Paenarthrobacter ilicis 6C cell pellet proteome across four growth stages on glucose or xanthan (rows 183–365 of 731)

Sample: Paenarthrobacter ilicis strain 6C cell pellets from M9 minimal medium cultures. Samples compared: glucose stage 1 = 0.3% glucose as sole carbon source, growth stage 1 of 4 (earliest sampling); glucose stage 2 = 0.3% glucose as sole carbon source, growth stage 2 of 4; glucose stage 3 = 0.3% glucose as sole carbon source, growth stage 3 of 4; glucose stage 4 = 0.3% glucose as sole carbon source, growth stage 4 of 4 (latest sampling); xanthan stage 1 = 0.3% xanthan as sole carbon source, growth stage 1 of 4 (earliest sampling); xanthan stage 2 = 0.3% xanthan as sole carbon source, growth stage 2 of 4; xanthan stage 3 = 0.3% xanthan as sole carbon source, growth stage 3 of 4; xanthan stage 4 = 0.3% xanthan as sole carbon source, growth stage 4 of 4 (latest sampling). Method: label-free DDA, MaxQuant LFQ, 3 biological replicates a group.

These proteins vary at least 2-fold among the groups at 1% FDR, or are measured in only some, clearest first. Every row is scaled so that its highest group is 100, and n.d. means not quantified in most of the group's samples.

gene_or_accession,protein,glucose stage 1,glucose stage 2,glucose stage 3,glucose stage 4,xanthan stage 1,xanthan stage 2,xanthan stage 3,xanthan stage 4
gcvP,aminomethyl-transferring glycine dehydrogenase,25,32,48,59,20,25,54,100
nadC,carboxylating nicotinate-nucleotide diphosphorylase,56,100,63,64,41,24,24,23
chromosome_prot_GMCHHGAN_001356_1326[loc,M16 family metallopeptidase,88,85,100,97,79,28,31,29
chromosome_prot_GMCHHGAN_000075_72[locus,type 1 glutamine amidotransferase domain-containing protein,31,19,20,43,61,74,100,99
chromosome_prot_GMCHHGAN_000457_444[locu,sugar phosphate isomerase/epimerase family protein,32,30,30,24,26,53,100,96
yajC,preprotein translocase subunit YajC,95,86,73,54,100,44,41,29
dhaM,dihydroxyacetone kinase phosphoryl donor subunit DhaM,22,15,16,64,34,88,84,100
chromosome_prot_GMCHHGAN_000599_584[locu,sugar phosphate isomerase/epimerase family protein,73,75,60,60,27,74,100,82
chromosome_prot_GMCHHGAN_000097_94[locus,hypothetical protein,n.d.,n.d.,n.d.,n.d.,8,18,55,100
chromosome_prot_GMCHHGAN_003018_2951[loc,NUDIX hydrolase,26,23,30,40,41,65,65,100
rpsF,30S ribosomal protein S6,100,76,74,54,69,37,32,24
chromosome_prot_GMCHHGAN_000646_631[locu,O-acetyl-ADP-ribose deacetylase,n.d.,16,17,19,n.d.,38,78,100
chromosome_prot_GMCHHGAN_002068_2024[loc,hypothetical protein,14,15,13,60,40,89,91,100
chromosome_prot_GMCHHGAN_001976_1932[loc,HesB/IscA family protein,100,78,64,24,48,31,29,21
pPANIL_6C_prot_GMCHHGAN_003810_3734[locu,heavy-metal-associated domain-containing protein,100,94,75,n.d.,64,33,36,18
chromosome_prot_GMCHHGAN_000687_671[locu,NAD(P)/FAD-dependent oxidoreductase,22,22,24,57,32,74,70,100
chromosome_prot_GMCHHGAN_003470_3395[loc,ATP-dependent DNA ligase,20,15,39,39,36,69,66,100
chromosome_prot_GMCHHGAN_002514_2453[loc,thiazole synthase,100,84,81,22,35,17,26,18
chromosome_prot_GMCHHGAN_000279_269[locu,1-phosphofructokinase family hexose kinase,25,27,19,29,27,86,63,100
chromosome_prot_GMCHHGAN_001052_1027[loc,exodeoxyribonuclease III,100,93,72,14,80,63,73,53
chromosome_prot_GMCHHGAN_001444_1411[loc,bifunctional 2-methylcitrate synthase/citrate synthase,50,41,41,61,28,100,89,96
chromosome_prot_GMCHHGAN_000507_494[locu,NADP-dependent oxidoreductase,30,30,33,48,38,57,68,100
chromosome_prot_GMCHHGAN_001069_1044[loc,NADP-dependent oxidoreductase,87,100,95,n.d.,78,n.d.,35,17
chromosome_prot_GMCHHGAN_001774_1731[loc,GAF and ANTAR domain-containing protein,n.d.,n.d.,n.d.,15,n.d.,59,77,100
leuD,3-isopropylmalate dehydratase small subunit,100,83,80,42,91,36,30,20
chromosome_prot_GMCHHGAN_000289_279[locu,glycoside hydrolase family 65 protein,48,63,100,n.d.,8,n.d.,n.d.,n.d.
infA,translation initiation factor IF-1,100,88,63,59,75,38,36,27
sufB,Fe-S cluster assembly protein SufB,79,88,100,21,69,23,22,19
chromosome_prot_GMCHHGAN_002471_2410[loc,substrate-binding periplasmic protein,51,44,40,46,100,41,30,29
chromosome_prot_GMCHHGAN_002383_2324[loc,peptidoglycan DD-metalloendopeptidase family protein,79,100,44,25,63,n.d.,30,17
chromosome_prot_GMCHHGAN_001047_1022[loc,bifunctional methylenetetrahydrofolate dehydrogenase/methenyltetrahydrofolate cyclohydrolase,86,100,95,96,62,45,39,28
chromosome_prot_GMCHHGAN_002696_2634[loc,GNAT family N-acetyltransferase,23,20,27,79,64,84,79,100
chromosome_prot_GMCHHGAN_003487_3412[loc,PLP-dependent aminotransferase family protein,39,40,43,65,31,100,90,94
chromosome_prot_GMCHHGAN_000601_586[locu,Gfo/Idh/MocA family protein,51,41,40,41,26,47,90,100
trxA,thioredoxin,100,71,60,33,15,35,36,33
chromosome_prot_GMCHHGAN_001204_1177[loc,dicarboxylate/amino acid:cation symporter,51,75,100,n.d.,19,11,11,n.d.
chromosome_prot_GMCHHGAN_002826_2759[loc,ABC transporter ATP-binding protein,100,85,99,25,79,33,26,31
chromosome_prot_GMCHHGAN_000583_568[locu,DsbA family oxidoreductase,72,64,52,20,100,22,19,18
adhP,alcohol dehydrogenase AdhP,20,33,36,12,71,100,43,54
sufD,Fe-S cluster assembly protein SufD,73,88,100,22,66,18,25,15
pPANIL_6C_prot_GMCHHGAN_003865_3789[locu,hypothetical protein,94,80,63,37,100,44,44,26
chromosome_prot_GMCHHGAN_002195_2143[loc,P-II family nitrogen regulator,17,13,9,100,n.d.,n.d.,n.d.,n.d.
chromosome_prot_GMCHHGAN_002806_2739[loc,catalase,88,100,84,37,82,41,46,27
chromosome_prot_GMCHHGAN_002316_2259[loc,cold-shock protein,100,88,71,24,46,34,47,22
chromosome_prot_GMCHHGAN_001910_1866[loc,acyl-CoA dehydrogenase family protein,22,30,35,57,27,56,77,100
chromosome_prot_GMCHHGAN_000147_138[locu,VOC family protein,33,27,31,35,39,98,93,100
glgP,alpha-glucan family phosphorylase,15,24,38,100,10,43,60,48
chromosome_prot_GMCHHGAN_001427_1397[loc,ATP-binding domain-containing protein,69,56,100,56,38,36,24,16
lipA,lipoyl synthase,96,100,88,15,60,n.d.,23,15
glgC,glucose-1-phosphate adenylyltransferase,26,30,34,54,40,75,80,100
chromosome_prot_GMCHHGAN_000910_885[locu,SpaH/EbpB family LPXTG-anchored major pilin,78,77,100,63,44,25,25,20
thrC,threonine synthase,79,100,88,99,65,40,36,34
chromosome_prot_GMCHHGAN_001319_1289[loc,CoA transferase subunit B,25,24,21,70,21,69,64,100
chromosome_prot_GMCHHGAN_000814_790[locu,amidohydrolase,39,33,35,63,50,94,96,100
rpsM,30S ribosomal protein S13,92,89,100,90,77,41,31,32
chromosome_prot_GMCHHGAN_002569_2508[loc,polyphosphate kinase 2 family protein,23,19,19,85,47,91,69,100
chromosome_prot_GMCHHGAN_001213_1186[loc,Ig-like domain-containing protein,79,100,39,27,76,58,28,21
chromosome_prot_GMCHHGAN_002641_2579[loc,NAD(P)H-hydrate epimerase,n.d.,n.d.,18,39,11,64,54,100
chromosome_prot_GMCHHGAN_000497_484[locu,ABC transporter substrate-binding protein,31,41,32,30,34,69,78,100
rpsH,30S ribosomal protein S8,100,82,86,94,72,55,39,30
chromosome_prot_GMCHHGAN_003087_3019[loc,hypothetical protein,100,80,44,n.d.,50,n.d.,14,n.d.
chromosome_prot_GMCHHGAN_001348_1318[loc,nucleoside deaminase,n.d.,n.d.,n.d.,28,n.d.,52,70,100
chromosome_prot_GMCHHGAN_003281_3213[loc,rhodanese-like domain-containing protein,100,92,59,28,52,46,53,54
chromosome_prot_GMCHHGAN_002473_2412[loc,amino acid ABC transporter ATP-binding protein,46,45,42,43,100,49,37,28
chromosome_prot_GMCHHGAN_002922_2855[loc,enoyl-CoA hydratase/isomerase family protein,26,19,23,100,19,38,30,40
chromosome_prot_GMCHHGAN_001225_1198[loc,inositol monophosphatase,41,39,31,48,31,77,93,100
chromosome_prot_GMCHHGAN_002829_2762[loc,GTP-binding protein,75,88,100,14,62,34,34,26
chromosome_prot_GMCHHGAN_000127_121[locu,HhH-GPD-type base excision DNA repair protein,36,35,30,28,33,74,74,100
chromosome_prot_GMCHHGAN_001498_1464[loc,YggS family pyridoxal phosphate-dependent enzyme,42,32,39,41,62,74,85,100
chromosome_prot_GMCHHGAN_002013_1969[loc,glycosyltransferase family 4 protein,40,100,97,55,n.d.,52,n.d.,13
rpsG,30S ribosomal protein S7,100,84,79,82,80,38,34,33
chromosome_prot_GMCHHGAN_000890_866[locu,hypothetical protein,73,83,83,100,67,n.d.,20,34
prcB,proteasome subunit beta,17,28,24,100,33,56,52,55
mihF,"integration host factor, actinobacterial type",n.d.,n.d.,17,33,22,51,50,100
modA,molybdate ABC transporter substrate-binding protein,19,20,17,96,31,13,28,100
lipB,lipoyl(octanoyl) transferase LipB,83,100,93,21,90,21,32,27
raiA,ribosome-associated translation inhibitor RaiA,23,20,24,100,44,80,64,61
chromosome_prot_GMCHHGAN_000255_245[locu,hypothetical protein,37,36,32,51,52,62,79,100
chromosome_prot_GMCHHGAN_003169_3101[loc,TOBE domain-containing protein,n.d.,20,17,77,22,23,57,100
chromosome_prot_GMCHHGAN_000271_261[locu,Ku protein,n.d.,15,17,96,44,85,100,97
rpmJ,50S ribosomal protein L36,72,77,70,42,100,27,22,22
chromosome_prot_GMCHHGAN_001718_1675[loc,methionine synthase,79,81,80,20,100,37,48,33
sufU,Fe-S cluster assembly sulfur transfer protein SufU,97,81,63,20,100,44,42,52
arc,proteasome ATPase,51,60,62,52,100,47,53,29
rpsJ,30S ribosomal protein S10,100,75,59,56,47,30,28,28
groES,co-chaperone GroES,76,69,59,49,100,46,39,29
chromosome_prot_GMCHHGAN_002307_2250[loc,ABC transporter ATP-binding protein,99,99,100,83,82,50,51,28
chromosome_prot_GMCHHGAN_003584_3509[loc,hypothetical protein,18,n.d.,n.d.,18,52,100,70,86
recA,recombinase RecA,80,100,66,23,56,21,31,n.d.
rplK,50S ribosomal protein L11,100,89,78,64,75,41,40,38
nadD,nicotinate-nucleotide adenylyltransferase,31,28,29,35,28,91,82,100
chromosome_prot_GMCHHGAN_000068_65[locus,D-2-hydroxyacid dehydrogenase family protein,28,28,35,58,34,63,80,100
chromosome_prot_GMCHHGAN_001951_1907[loc,SPFH domain-containing protein,21,29,38,100,16,56,70,77
chromosome_prot_GMCHHGAN_003634_3559[loc,DUF2277 domain-containing protein,36,33,21,21,60,100,89,84
chromosome_prot_GMCHHGAN_000891_867[locu,hypothetical protein,70,65,66,94,100,22,21,29
chromosome_prot_GMCHHGAN_000440_427[locu,enoyl-CoA hydratase,37,42,43,67,55,81,91,100
atpA,F0F1 ATP synthase subunit alpha,82,100,99,90,62,42,44,39
atpD,F0F1 ATP synthase subunit beta,88,100,94,87,66,47,46,36
chromosome_prot_GMCHHGAN_002693_2631[loc,aminoacyl-tRNA deacylase,45,30,34,40,40,85,84,100
chromosome_prot_GMCHHGAN_002046_2002[loc,peptidylprolyl isomerase,80,100,75,74,62,50,42,30
chromosome_prot_GMCHHGAN_000559_546[locu,aspartate kinase,98,77,100,45,98,35,38,39
chromosome_prot_GMCHHGAN_002257_2200[loc,LLM class flavin-dependent oxidoreductase,100,72,81,61,64,20,18,15
chromosome_prot_GMCHHGAN_001963_1919[loc,VOC family protein,17,13,30,70,29,66,100,53
chromosome_prot_GMCHHGAN_002535_2474[loc,TIGR00730 family Rossman fold protein,36,45,41,100,52,63,51,27
chromosome_prot_GMCHHGAN_001090_1064[loc,ABC transporter ATP-binding protein,32,35,35,100,38,76,71,71
coaD,pantetheine-phosphate adenylyltransferase,42,46,44,66,35,95,89,100
chromosome_prot_GMCHHGAN_001801_1758[loc,DapH/DapD/GlmU-related protein,18,n.d.,n.d.,n.d.,n.d.,43,73,100
pPANIL_6C_prot_GMCHHGAN_003834_3758[locu,hypothetical protein,100,95,68,18,64,50,43,47
rsmG,16S rRNA (guanine(527)-N(7))-methyltransferase RsmG,80,73,100,78,87,55,49,35
chromosome_prot_GMCHHGAN_002820_2753[loc,FAD-dependent oxidoreductase,77,100,84,n.d.,95,20,17,12
chromosome_prot_GMCHHGAN_000796_772[locu,DUF4193 domain-containing protein,75,51,60,39,100,64,33,29
ald,alanine dehydrogenase,27,40,35,43,30,49,70,100
yidC,membrane protein insertase YidC,65,98,100,95,23,22,36,19
chromosome_prot_GMCHHGAN_001454_1421[loc,pseudouridine synthase,84,100,97,60,29,24,25,21
map,type I methionyl aminopeptidase,33,35,38,63,38,80,100,99
clpB,ATP-dependent chaperone ClpB,31,28,28,58,49,84,81,100
chromosome_prot_GMCHHGAN_000338_328[locu,MTH1187 family thiamine-binding protein,35,32,28,37,56,68,73,100
chromosome_prot_GMCHHGAN_000942_917[locu,copper homeostasis protein CutC,39,40,37,77,48,84,100,87
glnA,type I glutamate--ammonia ligase,59,65,63,100,60,43,42,32
chromosome_prot_GMCHHGAN_002942_2875[loc,histidine phosphatase family protein,99,100,79,37,99,29,36,26
chromosome_prot_GMCHHGAN_002992_2925[loc,GNAT family N-acetyltransferase,16,18,17,100,37,48,44,50
chromosome_prot_GMCHHGAN_002971_2904[loc,5-dehydro-4-deoxyglucarate dehydratase,55,62,50,30,85,72,100,74
chromosome_prot_GMCHHGAN_003475_3400[loc,hypothetical protein,47,51,n.d.,27,46,61,100,91
chromosome_prot_GMCHHGAN_001327_1297[loc,extracellular solute-binding protein,100,86,80,50,46,26,38,32
chromosome_prot_GMCHHGAN_000186_176[locu,aldo/keto reductase,52,42,35,39,73,96,100,95
rpsL,30S ribosomal protein S12,53,59,78,100,29,30,17,30
wecB,non-hydrolyzing UDP-N-acetylglucosamine 2-epimerase,67,60,53,26,100,61,51,57
chromosome_prot_GMCHHGAN_000213_203[locu,VOC family protein,32,28,25,37,28,71,62,100
rpmI,50S ribosomal protein L35,22,42,n.d.,100,33,18,14,25
rpsI,30S ribosomal protein S9,94,100,98,80,88,44,33,39
chromosome_prot_GMCHHGAN_001400_1370[loc,TrmH family RNA methyltransferase,32,39,35,56,46,89,100,97
chromosome_prot_GMCHHGAN_003145_3077[loc,PP2C family protein-serine/threonine phosphatase,32,35,34,68,55,91,88,100
ngcE,N-acetylglucosamine/diacetylchitobiose ABC transporter substrate-binding protein,34,33,39,100,38,99,70,69
chromosome_prot_GMCHHGAN_001591_1556[loc,VOC family protein,n.d.,n.d.,n.d.,21,23,51,49,100
chromosome_prot_GMCHHGAN_003333_3264[loc,bifunctional aldolase/short-chain dehydrogenase,78,76,100,39,48,31,n.d.,n.d.
allB,allantoinase AllB,74,73,83,100,44,42,51,42
rpsE,30S ribosomal protein S5,67,69,83,100,40,36,32,29
chromosome_prot_GMCHHGAN_000767_744[locu,beta-N-acetylhexosaminidase,47,45,51,38,58,100,95,81
mmuM,homocysteine S-methyltransferase,100,70,81,68,81,52,43,37
chromosome_prot_GMCHHGAN_003111_3043[loc,NUDIX hydrolase,52,65,58,33,84,100,86,66
chromosome_prot_GMCHHGAN_000956_931[locu,hypothetical protein,n.d.,n.d.,n.d.,25,50,100,89,59
chromosome_prot_GMCHHGAN_000680_664[locu,histidine phosphatase family protein,40,36,26,42,46,75,97,100
chromosome_prot_GMCHHGAN_002608_2546[loc,PTS sugar transporter subunit IIA,45,38,32,42,62,71,70,100
chromosome_prot_GMCHHGAN_000699_682[locu,hypothetical protein,100,77,53,21,47,57,38,37
chromosome_prot_GMCHHGAN_001465_1431[loc,bifunctional nuclease family protein,34,36,33,60,48,81,82,100
ftsE,cell division ATP-binding protein FtsE,63,87,100,38,n.d.,26,37,n.d.
chromosome_prot_GMCHHGAN_002811_2744[loc,aldehyde dehydrogenase family protein,25,50,52,14,95,100,30,57
rpsS,30S ribosomal protein S19,100,100,79,81,78,43,36,28
chromosome_prot_GMCHHGAN_000397_384[locu,hypothetical protein,44,31,33,100,30,81,55,72
chromosome_prot_GMCHHGAN_002261_2204[loc,DUF1684 domain-containing protein,n.d.,n.d.,31,36,28,79,90,100
tsf,translation elongation factor Ts,87,100,85,71,66,35,42,34
chromosome_prot_GMCHHGAN_000275_265[locu,DNA starvation/stationary phase protection protein,29,34,27,37,41,93,81,100
chromosome_prot_GMCHHGAN_000881_857[locu,M23 family metallopeptidase,47,100,56,n.d.,80,22,29,n.d.
chromosome_prot_GMCHHGAN_002194_2142[loc,glucose-6-phosphate dehydrogenase,31,29,38,62,33,57,83,100
chromosome_prot_GMCHHGAN_002774_2708[loc,acyl-CoA dehydrogenase family protein,33,38,41,58,55,83,88,100
ptsP,phosphoenolpyruvate--protein phosphotransferase,46,43,40,52,67,100,90,89
chromosome_prot_GMCHHGAN_002432_2373[loc,DUF4166 domain-containing protein,n.d.,32,32,92,28,48,87,100
chromosome_prot_GMCHHGAN_001259_1232[loc,bifunctional o-acetylhomoserine/o-acetylserine sulfhydrylase,89,96,100,15,59,42,54,40
chromosome_prot_GMCHHGAN_002552_2491[loc,ABC transporter ATP-binding protein,66,87,82,100,27,39,33,39
rpmG,50S ribosomal protein L33,89,100,71,60,86,58,39,33
chromosome_prot_GMCHHGAN_000644_629[locu,hypothetical protein,100,54,57,21,39,47,70,55
chromosome_prot_GMCHHGAN_003388_3313[loc,ATP-binding protein,56,60,100,27,30,24,24,n.d.
groL,chaperonin GroEL,81,90,92,74,100,49,47,36
chromosome_prot_GMCHHGAN_002117_2071[loc,DsbA family protein,84,82,68,28,79,83,81,100
chromosome_prot_GMCHHGAN_002718_2655[loc,winged-helix domain-containing protein,43,37,36,100,32,33,25,30
chromosome_prot_GMCHHGAN_003601_3526[loc,lyase family protein,69,81,87,97,37,100,95,91
chromosome_prot_GMCHHGAN_000866_842[locu,RNase H family protein,100,85,73,48,93,49,55,38
dut,dUTP diphosphatase,96,83,64,31,100,58,51,53
mshD,mycothiol synthase,40,39,32,64,72,100,81,80
chromosome_prot_GMCHHGAN_000551_538[locu,SSI family serine proteinase inhibitor,32,27,31,73,47,69,69,100
chromosome_prot_GMCHHGAN_000330_320[locu,hypothetical protein,60,50,73,100,76,63,55,32
chromosome_prot_GMCHHGAN_003284_3216[loc,UDP-N-acetylglucosamine 1-carboxyvinyltransferase,77,70,100,29,61,n.d.,n.d.,n.d.
chromosome_prot_GMCHHGAN_001123_1097[loc,TIGR03089 family protein,46,39,36,58,52,91,89,100
rpsD,30S ribosomal protein S4,66,71,69,100,17,25,22,22
chromosome_prot_GMCHHGAN_001480_1446[loc,hypothetical protein,69,90,79,100,80,28,42,53
chromosome_prot_GMCHHGAN_002455_2396[loc,TPM domain-containing protein,40,42,41,57,48,88,97,100
chromosome_prot_GMCHHGAN_003322_3253[loc,ROK family protein,95,100,77,62,42,39,n.d.,24
chromosome_prot_GMCHHGAN_001424_1394[loc,maleylpyruvate isomerase family mycothiol-dependent enzyme,39,36,32,71,35,100,90,85
chromosome_prot_GMCHHGAN_003389_3314[loc,DUF4194 domain-containing protein,100,56,65,36,90,44,26,32
chromosome_prot_GMCHHGAN_000953_928[locu,CsbD family protein,33,24,32,24,49,100,70,71
chromosome_prot_GMCHHGAN_000872_848[locu,hypothetical protein,59,49,42,n.d.,100,n.d.,27,n.d.
chromosome_prot_GMCHHGAN_001468_1434[loc,pyruvate carboxylase,63,81,100,86,30,25,29,25
chromosome_prot_GMCHHGAN_003415_3340[loc,ATP-binding protein,22,38,27,31,67,100,65,64